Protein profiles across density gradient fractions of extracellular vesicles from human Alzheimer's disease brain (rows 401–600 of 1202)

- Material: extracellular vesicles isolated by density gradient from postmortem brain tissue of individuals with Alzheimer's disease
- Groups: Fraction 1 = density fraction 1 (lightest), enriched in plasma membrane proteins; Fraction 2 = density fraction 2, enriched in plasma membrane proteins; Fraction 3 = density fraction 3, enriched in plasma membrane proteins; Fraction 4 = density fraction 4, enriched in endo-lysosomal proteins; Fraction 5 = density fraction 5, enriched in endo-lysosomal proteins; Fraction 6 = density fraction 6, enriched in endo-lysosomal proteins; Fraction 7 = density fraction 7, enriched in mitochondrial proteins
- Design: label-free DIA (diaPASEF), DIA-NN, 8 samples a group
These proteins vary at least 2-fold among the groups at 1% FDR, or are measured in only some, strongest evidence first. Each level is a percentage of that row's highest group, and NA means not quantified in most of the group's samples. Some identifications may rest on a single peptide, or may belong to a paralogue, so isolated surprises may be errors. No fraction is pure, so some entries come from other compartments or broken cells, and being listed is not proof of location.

| gene | protein | Fraction 1 | Fraction 2 | Fraction 3 | Fraction 4 | Fraction 5 | Fraction 6 | Fraction 7 |
| --- | --- | --- | --- | --- | --- | --- | --- | --- |
| KDSR | 3-ketodihydrosphingosine reductase | 23 | 46 | 58 | 52 | 58 | 75 | 100 |
| RCN1 | Reticulocalbin-1 | 27 | 37 | 53 | 60 | 63 | 75 | 100 |
| SLC4A1 | Band 3 anion transport protein | 19 | 33 | 44 | 40 | 47 | 64 | 100 |
| NIF3L1 | NIF3-like protein 1 | 100 | 91 | 83 | 56 | 41 | 31 | 40 |
| HP | Haptoglobin | 100 | 83 | 61 | 36 | 27 | 25 | 29 |
| TMED10 | Transmembrane emp24 domain-containing protein 10 | 28 | 45 | 51 | 57 | 59 | 90 | 100 |
| TKFC | Triokinase/FMN cyclase | 100 | 62 | 55 | 57 | 38 | 33 | 25 |
| MYO5A | Unconventional myosin-Va | 37 | 37 | 48 | 81 | 100 | 83 | 67 |
| TXN | Thioredoxin | 100 | 93 | 74 | 51 | 37 | 33 | 34 |
| ATP1A3 | Sodium/potassium-transporting ATPase subunit alpha-3 | 70 | 100 | 83 | 51 | 38 | 35 | 37 |
| ACYP2 | Acylphosphatase-2 | 100 | 88 | 67 | 50 | 36 | 35 | 32 |
| H4C1 | Histone H4 | 20 | 31 | 34 | 31 | 34 | 51 | 100 |
| QDPR | Dihydropteridine reductase | 93 | 100 | 68 | 37 | 30 | 28 | 32 |
| FKBP1A | Peptidyl-prolyl cis-trans isomerase FKBP1A | 99 | 100 | 77 | 59 | 48 | 41 | 36 |
| NEGR1 | Neuronal growth regulator 1 | 81 | 100 | 82 | 53 | 34 | 28 | 25 |
| RAB18 | Ras-related protein Rab-18 | 84 | 100 | 70 | 55 | 45 | 35 | 33 |
| RAB3A | Ras-related protein Rab-3A | 78 | 100 | 71 | 49 | 49 | 39 | 28 |
| CPNE2 | Copine-2 | 100 | 79 | 62 | 43 | 35 | 33 | 36 |
| FAAH | Fatty-acid amide hydrolase 1 | 25 | 35 | 39 | 42 | 62 | 73 | 100 |
| ARF3/ARF1 | ADP-ribosylation factor 3 | 100 | 93 | 70 | 52 | 40 | 35 | 42 |
| FYN | Tyrosine-protein kinase Fyn | 22 | 31 | 53 | 71 | 100 | 99 | 83 |
| PCMT1 | Protein-L-isoaspartate(D-aspartate) O-methyltransferase | 100 | 90 | 69 | 59 | 47 | 33 | 35 |
| MAP1A | Microtubule-associated protein 1A | 100 | 77 | 62 | 52 | 43 | 37 | 34 |
| RHOG | Rho-related GTP-binding protein RhoG | 100 | 68 | 50 | 40 | 37 | 34 | 24 |
| GNPDA1/GNPDA2 | Glucosamine-6-phosphate deaminase 1 | 100 | 96 | 76 | 50 | 34 | 29 | 30 |
| MBOAT7 | Membrane-bound acylglycerophosphatidylinositol O-acyltransferase MBOAT7 | 27 | 43 | 52 | 64 | 75 | 88 | 100 |
| ATP6V1F | V-type proton ATPase subunit F | 72 | 100 | 71 | 64 | 40 | 29 | 23 |
| LGALSL | Galectin-related protein | 100 | 58 | 56 | 51 | 46 | 32 | 25 |
| PSMB1 | Proteasome subunit beta type-1 | 100 | 88 | 71 | 49 | 34 | 36 | 27 |
| UROD | Uroporphyrinogen decarboxylase | 100 | 83 | 56 | 43 | 36 | 27 | 33 |
| ENO1/ENO2/ENO3 | Alpha-enolase | 91 | 100 | 68 | 40 | 36 | 26 | 25 |
| PSD3 | PH and SEC7 domain-containing protein 3 | 26 | 24 | 37 | 73 | 100 | 73 | 48 |
| ADISSP | Adipose-secreted signaling protein | 100 | 68 | 57 | 43 | 38 | 22 | 21 |
| SDCBP | Syntenin-1 | 21 | 46 | 57 | 63 | 70 | 100 | 81 |
| DHRS7 | Dehydrogenase/reductase SDR family member 7 | 27 | 43 | 55 | 62 | 65 | 84 | 100 |
| RALA | Ras-related protein Ral-A | 100 | 94 | 63 | 48 | 36 | 35 | 39 |
| FGG | Fibrinogen gamma chain | 100 | 80 | 69 | 46 | 32 | 39 | 71 |
| GNAZ | Guanine nucleotide-binding protein G(z) subunit alpha | 21 | 44 | 59 | 83 | 100 | 82 | 75 |
| ATP2B4 | Plasma membrane calcium-transporting ATPase 4 | 70 | 100 | 82 | 55 | 45 | 37 | 39 |
| NCAM2 | Neural cell adhesion molecule 2 | 95 | 100 | 70 | 42 | 32 | 35 | 39 |
| CRYAB | Alpha-crystallin B chain | 30 | 38 | 48 | 70 | 89 | 100 | 92 |
| VPS35 | Vacuolar protein sorting-associated protein 35 | 24 | 36 | 51 | 76 | 100 | 79 | 71 |
| GMPR2 | GMP reductase 2 | 100 | 73 | 65 | 52 | 36 | 32 | 32 |
| TBC1D24 | TBC1 domain family member 24 | 100 | 79 | 69 | 59 | 48 | 39 | 32 |
| WDR7 | WD repeat-containing protein 7 | 30 | 39 | 54 | 79 | 100 | 86 | 69 |
| AKR7A3 | Aldo-keto reductase family 7 member A3 | 100 | 94 | 69 | 61 | 38 | 29 | 26 |
| A2M | Alpha-2-macroglobulin | 100 | 89 | 72 | 46 | 36 | 34 | 42 |
| ELOC | Elongin-C | 21 | 27 | 40 | 67 | 100 | 74 | 65 |
| ATP6V1D | V-type proton ATPase subunit D | 89 | 100 | 95 | 78 | 63 | 44 | 38 |
| LSAMP | Limbic system-associated membrane protein | 100 | 96 | 64 | 42 | 34 | 27 | 29 |
| ACAT2 | Acetyl-CoA acetyltransferase, cytosolic | 100 | 71 | 46 | 33 | 29 | 24 | 29 |
| APEH | Acylamino-acid-releasing enzyme | 100 | 77 | 68 | 48 | 37 | 28 | 41 |
| PTGES2 | Prostaglandin E synthase 2 | 25 | 28 | 27 | 24 | 25 | 35 | 100 |
| SH3BGRL | Adapter SH3BGRL | 100 | 100 | 78 | 54 | 46 | 35 | 32 |
| TMX3 | Protein disulfide-isomerase TMX3 | 31 | 45 | 67 | 79 | 82 | 100 | 97 |
| HLA-B | HLA class I histocompatibility antigen, B alpha chain | 100 | 82 | 74 | 51 | 31 | 28 | 30 |
| S100A13 | Protein S100-A13 | 100 | 73 | 58 | 55 | 33 | 27 | 34 |
| MAL2 | Protein MAL2 | 100 | 100 | 80 | 60 | 38 | 34 | 29 |
| PPP5C | Serine/threonine-protein phosphatase 5 | 100 | 94 | 76 | 48 | 40 | 32 | 29 |
| XPNPEP1 | Xaa-Pro aminopeptidase 1 | 100 | 93 | 71 | 49 | 39 | 32 | 33 |
| PON2 | Serum paraoxonase/arylesterase 2 | 27 | 34 | 45 | 56 | 58 | 79 | 100 |
| GSR | Glutathione reductase, mitochondrial | 100 | 75 | 60 | 42 | 35 | 28 | 48 |
| ITGB8 | Integrin beta-8 | 100 | 81 | 59 | 44 | 37 | 40 | 35 |
| TKT | Transketolase | 100 | 76 | 66 | 51 | 44 | 38 | 38 |
| ANXA4 | Annexin A4 | 91 | 100 | 88 | 53 | 36 | 32 | 31 |
| MOGS | Mannosyl-oligosaccharide glucosidase | 29 | 39 | 58 | 55 | 69 | 74 | 100 |
| FDPS | Farnesyl pyrophosphate synthase | 84 | 100 | 78 | 60 | 38 | 31 | 32 |
| GRM3 | Metabotropic glutamate receptor 3 | 89 | 100 | 78 | 57 | 41 | 35 | 47 |
| CADPS | Calcium-dependent secretion activator 1 | 29 | 32 | 50 | 76 | 100 | 80 | 62 |
| FECH | Ferrochelatase, mitochondrial | 34 | 26 | 35 | 38 | 35 | 43 | 100 |
| SYT5/SYT1/SYT2 | Synaptotagmin-5 | 77 | 100 | 87 | 58 | 45 | 40 | 40 |
| CLDN11 | Claudin-11 | 52 | 100 | 71 | 35 | 27 | 24 | 18 |
| FAM171B | Protein FAM171B | 21 | 23 | 37 | 74 | 100 | 93 | 52 |
| GLUD1 | Glutamate dehydrogenase 1, mitochondrial | 100 | 73 | 54 | 37 | 33 | 37 | 83 |
| RAB2B | Ras-related protein Rab-2B | 100 | 71 | 63 | 66 | 47 | 30 | 24 |
| UGP2 | UTP--glucose-1-phosphate uridylyltransferase | 100 | 86 | 69 | 54 | 37 | 32 | 39 |
| ERMP1 | Endoplasmic reticulum metallopeptidase 1 | 33 | 35 | 50 | 53 | 63 | 88 | 100 |
| NTM | Neurotrimin | 100 | 86 | 56 | 32 | 27 | 26 | 27 |
| TMEM43 | Transmembrane protein 43 | 30 | 42 | 62 | 75 | 70 | 100 | 100 |
| CD44 | CD44 antigen | 71 | 76 | 100 | 71 | 48 | 37 | 27 |
| P4HB | Protein disulfide-isomerase | 33 | 54 | 57 | 52 | 51 | 69 | 100 |
| B2M | Beta-2-microglobulin | 100 | 67 | 54 | 39 | 37 | 19 | 17 |
| RAB5A/RAB5C/RAB5B | Ras-related protein Rab-5A | 100 | 98 | 83 | 59 | 46 | 38 | 44 |
| PNP | Purine nucleoside phosphorylase | 100 | 91 | 78 | 51 | 36 | 29 | 34 |
| ATP6V1E1 | V-type proton ATPase subunit E 1 | 64 | 100 | 90 | 66 | 58 | 40 | 33 |
| GDE1 | Glycerophosphodiester phosphodiesterase 1 | 26 | 33 | 46 | 60 | 66 | 100 | 89 |
| STIP1 | Stress-induced-phosphoprotein 1 | 100 | 86 | 75 | 59 | 47 | 37 | 35 |
| GARS1 | Glycine--tRNA ligase | 100 | 80 | 61 | 55 | 43 | 37 | 34 |
| VAT1L | Synaptic vesicle membrane protein VAT-1 homolog-like | 100 | 92 | 81 | 76 | 67 | 45 | 39 |
| PITHD1 | PITH domain-containing protein 1 | 100 | 68 | 60 | 46 | 45 | 35 | 29 |
| SIRT2 | NAD-dependent protein deacetylase sirtuin-2 | 100 | 75 | 59 | 41 | 34 | 27 | 26 |
| MAT2A | S-adenosylmethionine synthase isoform type-2 | 100 | 76 | 60 | 46 | 42 | 33 | 33 |
| IDH2 | Isocitrate dehydrogenase [NADP], mitochondrial | 35 | 28 | 28 | 25 | 25 | 33 | 100 |
| NT5C | 5'(3')-deoxyribonucleotidase, cytosolic type | 100 | 69 | 66 | 44 | 35 | 28 | 31 |
| PCDH1 | Protocadherin-1 | 75 | 100 | 75 | 65 | 68 | 42 | 28 |
| NAXE | NAD(P)H-hydrate epimerase | 100 | 100 | 68 | 43 | 35 | 23 | 37 |
| PSMA4 | Proteasome subunit alpha type-4 | 99 | 100 | 76 | 50 | 32 | 35 | 32 |
| LGALS3 | Galectin-3 | 100 | 54 | 46 | 36 | 29 | 27 | 29 |
| CADM3 | Cell adhesion molecule 3 | 100 | 93 | 82 | 52 | 41 | 39 | 45 |
| IGHG1 | Immunoglobulin heavy constant gamma 1 | 100 | 100 | 78 | 49 | 30 | 35 | 34 |
| NPTX1 | Neuronal pentraxin-1 | 36 | 73 | 98 | 100 | 74 | 61 | 33 |
| INPP1 | Inositol polyphosphate 1-phosphatase | 98 | 100 | 74 | 47 | 43 | 32 | 24 |
| SUMO3/SUMO2 | Small ubiquitin-related modifier 3 | 89 | 100 | 72 | 51 | 41 | 27 | 24 |
| MAG | Myelin-associated glycoprotein | 100 | 70 | 55 | 48 | 30 | 36 | 27 |
| GRM7 | Metabotropic glutamate receptor 7 | 92 | 100 | 76 | 50 | 42 | 41 | 47 |
| NAXD | ATP-dependent (S)-NAD(P)H-hydrate dehydratase | 100 | 65 | 55 | 39 | 32 | 30 | 40 |
| ATP6V1C1 | V-type proton ATPase subunit C 1 | 73 | 100 | 77 | 59 | 52 | 41 | 34 |
| CPPED1 | Serine/threonine-protein phosphatase CPPED1 | 100 | 84 | 58 | 49 | 37 | 28 | 21 |
| ENDOD1 | Endonuclease domain-containing 1 protein | 26 | 47 | 56 | 52 | 61 | 84 | 100 |
| CLPTM1 | Putative lipid scramblase CLPTM1 | 29 | 44 | 54 | 69 | 81 | 100 | 99 |
| LDHA/LDHB | L-lactate dehydrogenase A chain | 100 | 96 | 72 | 46 | 36 | 28 | 31 |
| HPCAL4 | Hippocalcin-like protein 4 | 92 | 100 | 68 | 46 | 43 | 37 | 35 |
| STUM | Protein stum homolog | 74 | 100 | 57 | 42 | 41 | 26 | 16 |
| GATD3 | Glutamine amidotransferase-like class 1 domain-containing protein 3, mitochondrial | 76 | 40 | 31 | 33 | 29 | 36 | 100 |
| PCYOX1L | Prenylcysteine oxidase 1-like | 29 | 44 | 57 | 61 | 73 | 99 | 100 |
| BLVRA | Biliverdin reductase A | 100 | 98 | 83 | 57 | 48 | 39 | 39 |
| C1QC | Complement C1q subcomponent subunit C | 17 | 28 | 37 | 42 | 38 | 54 | 100 |
| PRKCSH | Glucosidase 2 subunit beta | 35 | 45 | 50 | 53 | 54 | 73 | 100 |
| CYB5B | Cytochrome b5 type B | 31 | 29 | 33 | 54 | 79 | 60 | 100 |
| SLC8A2 | Sodium/calcium exchanger 2 | 87 | 100 | 83 | 71 | 56 | 46 | 38 |
| GRHPR | Glyoxylate reductase/hydroxypyruvate reductase | 100 | 83 | 64 | 46 | 35 | 31 | 38 |
| CMPK1 | UMP-CMP kinase | 28 | 28 | 42 | 68 | 100 | 84 | 57 |
| PDE2A | cGMP-dependent 3',5'-cyclic phosphodiesterase | 20 | 41 | 55 | 82 | 100 | 88 | 70 |
| LGALS1 | Galectin-1 | 88 | 100 | 78 | 63 | 36 | 32 | 35 |
| MAP2K2/MAP2K1 | Dual specificity mitogen-activated protein kinase kinase 2 | 20 | 25 | 41 | 78 | 100 | 85 | 53 |
| ANXA7 | Annexin A7 | 29 | 34 | 34 | 28 | 28 | 53 | 100 |
| PDIA4 | Protein disulfide-isomerase A4 | 34 | 50 | 61 | 58 | 56 | 73 | 100 |
| PTGR1 | Prostaglandin reductase 1 | 100 | 64 | 60 | 42 | 39 | 31 | 25 |
| PSMA7 | Proteasome subunit alpha type-7 | 85 | 100 | 79 | 51 | 36 | 34 | 34 |
| NDRG1 | Protein NDRG1 | 94 | 100 | 87 | 66 | 49 | 42 | 37 |
| UGGT1 | UDP-glucose:glycoprotein glucosyltransferase 1 | 35 | 45 | 58 | 54 | 60 | 80 | 100 |
| TMEM205 | Transmembrane protein 205 | 22 | 28 | 38 | 57 | 57 | 80 | 100 |
| LYNX1 | Ly-6/neurotoxin-like protein 1 | 100 | 83 | 57 | 34 | 30 | 29 | 30 |
| ARL6IP5 | PRA1 family protein 3 | 24 | 45 | 60 | 81 | 100 | 100 | 91 |
| ATP1B2 | Sodium/potassium-transporting ATPase subunit beta-2 | 28 | 55 | 63 | 49 | 49 | 68 | 100 |
| SIRPA | Tyrosine-protein phosphatase non-receptor type substrate 1 | 100 | 83 | 68 | 53 | 35 | 37 | 43 |
| IGLON5 | IgLON family member 5 | 69 | 100 | 61 | 30 | 22 | 23 | 33 |
| ATP6V1H | V-type proton ATPase subunit H | 76 | 100 | 87 | 72 | 67 | 51 | 38 |
| SYNGAP1 | Ras/Rap GTPase-activating protein SynGAP | 28 | 44 | 37 | 33 | 47 | 85 | 100 |
| PSMA2 | Proteasome subunit alpha type-2 | 100 | 94 | 74 | 57 | 35 | 34 | 29 |
| GNAI3 | Guanine nucleotide-binding protein G(i) subunit alpha-3 | 83 | 100 | 79 | 58 | 43 | 38 | 36 |
| HSPA1L | Heat shock 70 kDa protein 1-like | 84 | 100 | 86 | 65 | 50 | 43 | 38 |
| CHL1 | Neural cell adhesion molecule L1-like protein | 100 | 91 | 69 | 59 | 46 | 41 | 35 |
| TECR | Very-long-chain enoyl-CoA reductase | 31 | 36 | 47 | 67 | 79 | 100 | 100 |
| RAB27B | Ras-related protein Rab-27B | 93 | 100 | 75 | 45 | 40 | 30 | 28 |
| RPL30 | Large ribosomal subunit protein eL30 | 22 | 55 | 64 | 63 | 62 | 80 | 100 |
| DPM1 | Dolichol-phosphate mannosyltransferase subunit 1 | 26 | 53 | 52 | 52 | 56 | 73 | 100 |
| LTA4H | Leukotriene A-4 hydrolase | 100 | 88 | 69 | 54 | 50 | 41 | 39 |
| PPP2R2A/PPP2R2C | Serine/threonine-protein phosphatase 2A 55 kDa regulatory subunit B alpha isoform | 22 | 42 | 54 | 72 | 91 | 87 | 100 |
| STX1B | Syntaxin-1B | 71 | 100 | 86 | 71 | 59 | 49 | 39 |
| RAB11A/RAB11B | Ras-related protein Rab-11A | 92 | 100 | 86 | 61 | 44 | 43 | 40 |
| NME2 | Nucleoside diphosphate kinase B | 100 | 89 | 69 | 48 | 32 | 29 | 35 |
| KIF21A | Kinesin-like protein KIF21A | 39 | 35 | 50 | 85 | 100 | 87 | 69 |
| SCN2B | Sodium channel regulatory subunit beta-2 | 100 | 85 | 68 | 49 | 37 | 46 | 59 |
| ACAA1 | 3-ketoacyl-CoA thiolase, peroxisomal | 29 | 29 | 35 | 34 | 34 | 52 | 100 |
| CNR1 | Cannabinoid receptor 1 | 83 | 100 | 96 | 83 | 72 | 43 | 33 |
| DDB1 | DNA damage-binding protein 1 | 100 | 99 | 73 | 55 | 44 | 38 | 47 |
| TMT1A | Thiol S-methyltransferase TMT1A | 26 | 43 | 49 | 44 | 46 | 65 | 100 |
| ACAA2 | 3-ketoacyl-CoA thiolase, mitochondrial | 100 | 71 | 56 | 42 | 28 | 40 | 57 |
| CALB1/CALB2 | Calbindin | 84 | 100 | 69 | 46 | 28 | 24 | 23 |
| ALDH1A1 | Aldehyde dehydrogenase 1A1 | 98 | 100 | 79 | 53 | 39 | 33 | 35 |
| PLP1 | Myelin proteolipid protein | 84 | 100 | 69 | 36 | 30 | 34 | 42 |
| PFKL | ATP-dependent 6-phosphofructokinase, liver type | 31 | 40 | 53 | 75 | 98 | 100 | 84 |
| SORT1 | Sortilin | 31 | 72 | 100 | 90 | 65 | 61 | 51 |
| ALDH7A1 | Alpha-aminoadipic semialdehyde dehydrogenase | 100 | 92 | 72 | 50 | 36 | 39 | 56 |
| MSN | Moesin | 100 | 86 | 85 | 76 | 64 | 47 | 37 |
| MYH10 | Myosin-10 | 52 | 42 | 51 | 73 | 92 | 94 | 100 |
| PACSIN1 | Protein kinase C and casein kinase substrate in neurons protein 1 | 100 | 98 | 85 | 61 | 65 | 43 | 31 |
| ACO1 | Cytoplasmic aconitate hydratase | 100 | 74 | 71 | 49 | 39 | 35 | 37 |
| PPP1R7 | Protein phosphatase 1 regulatory subunit 7 | 100 | 90 | 72 | 51 | 41 | 37 | 39 |
| DNAJC5 | DnaJ homolog subfamily C member 5 | 100 | 96 | 84 | 70 | 58 | 47 | 40 |
| PLS3 | Plastin-3 | 100 | 83 | 64 | 47 | 37 | 40 | 38 |
| PAK1 | Serine/threonine-protein kinase PAK 1 | 100 | 79 | 59 | 48 | 50 | 31 | 24 |
| MYL12B/MYL12A | Myosin regulatory light chain 12B | 41 | 40 | 49 | 62 | 100 | 94 | 89 |
| CYCS | Cytochrome c | 100 | 68 | 49 | 34 | 27 | 23 | 35 |
| CFL2 | Cofilin-2 | 100 | 96 | 81 | 67 | 54 | 43 | 32 |
| C1QBP | Complement component 1 Q subcomponent-binding protein, mitochondrial | 41 | 52 | 34 | 31 | 26 | 37 | 100 |
| CUL3 | Cullin-3 | 100 | 93 | 77 | 62 | 53 | 40 | 44 |
| CNTN1 | Contactin-1 | 94 | 100 | 77 | 50 | 39 | 41 | 48 |
| PTPMT1 | Phosphatidylglycerophosphatase and protein-tyrosine phosphatase 1 | 23 | 22 | 28 | 20 | 21 | 29 | 100 |
| RAP2B | Ras-related protein Rap-2b | 99 | 100 | 87 | 53 | 43 | 40 | 37 |
| SH3GLB2 | Endophilin-B2 | 35 | 42 | 55 | 80 | 100 | 90 | 63 |
| BPNT1 | 3'(2'),5'-bisphosphate nucleotidase 1 | 100 | 80 | 66 | 60 | 43 | 34 | 35 |
| NAP1L1 | Nucleosome assembly protein 1-like 1 | 22 | 60 | 62 | 61 | 97 | 100 | 89 |
| RGN | Regucalcin | 85 | 100 | 91 | 51 | 46 | 36 | 38 |
| TF | Serotransferrin | 99 | 100 | 87 | 59 | 45 | 42 | 42 |
| CHORDC1 | Cysteine and histidine-rich domain-containing protein 1 | 100 | 82 | 51 | 43 | 42 | 30 | 31 |
| DCLK1 | Serine/threonine-protein kinase DCLK1 | 38 | 44 | 49 | 80 | 100 | 81 | 62 |
| TMX1 | Thioredoxin-related transmembrane protein 1 | 32 | 40 | 50 | 43 | 50 | 74 | 100 |
| CDK5 | Cyclin-dependent kinase 5 | 24 | 34 | 48 | 73 | 100 | 90 | 85 |
| UBE2K | Ubiquitin-conjugating enzyme E2 K | 100 | 83 | 73 | 55 | 50 | 35 | 32 |
| OAT | Ornithine aminotransferase, mitochondrial | 47 | 32 | 32 | 27 | 25 | 27 | 100 |
| DDAH2 | Putative hydrolase DDAH2 | 100 | 82 | 71 | 54 | 46 | 38 | 35 |
| PRKAG1 | 5'-AMP-activated protein kinase subunit gamma-1 | 35 | 33 | 43 | 86 | 100 | 85 | 79 |
| CAPZA1 | F-actin-capping protein subunit alpha-1 | 100 | 91 | 77 | 60 | 56 | 50 | 39 |
| PDCD6 | Programmed cell death protein 6 | 28 | 28 | 37 | 43 | 39 | 63 | 100 |
| SETSIP/SET | Protein SETSIP | 100 | 92 | 75 | 51 | 40 | 32 | 34 |
| TAGLN | Transgelin | 98 | 100 | 87 | 61 | 46 | 37 | 38 |
| SORL1 | Sortilin-related receptor | 34 | 70 | 100 | 90 | 71 | 63 | 63 |
| LLGL1 | Lethal(2) giant larvae protein homolog 1 | 32 | 38 | 56 | 79 | 91 | 100 | 91 |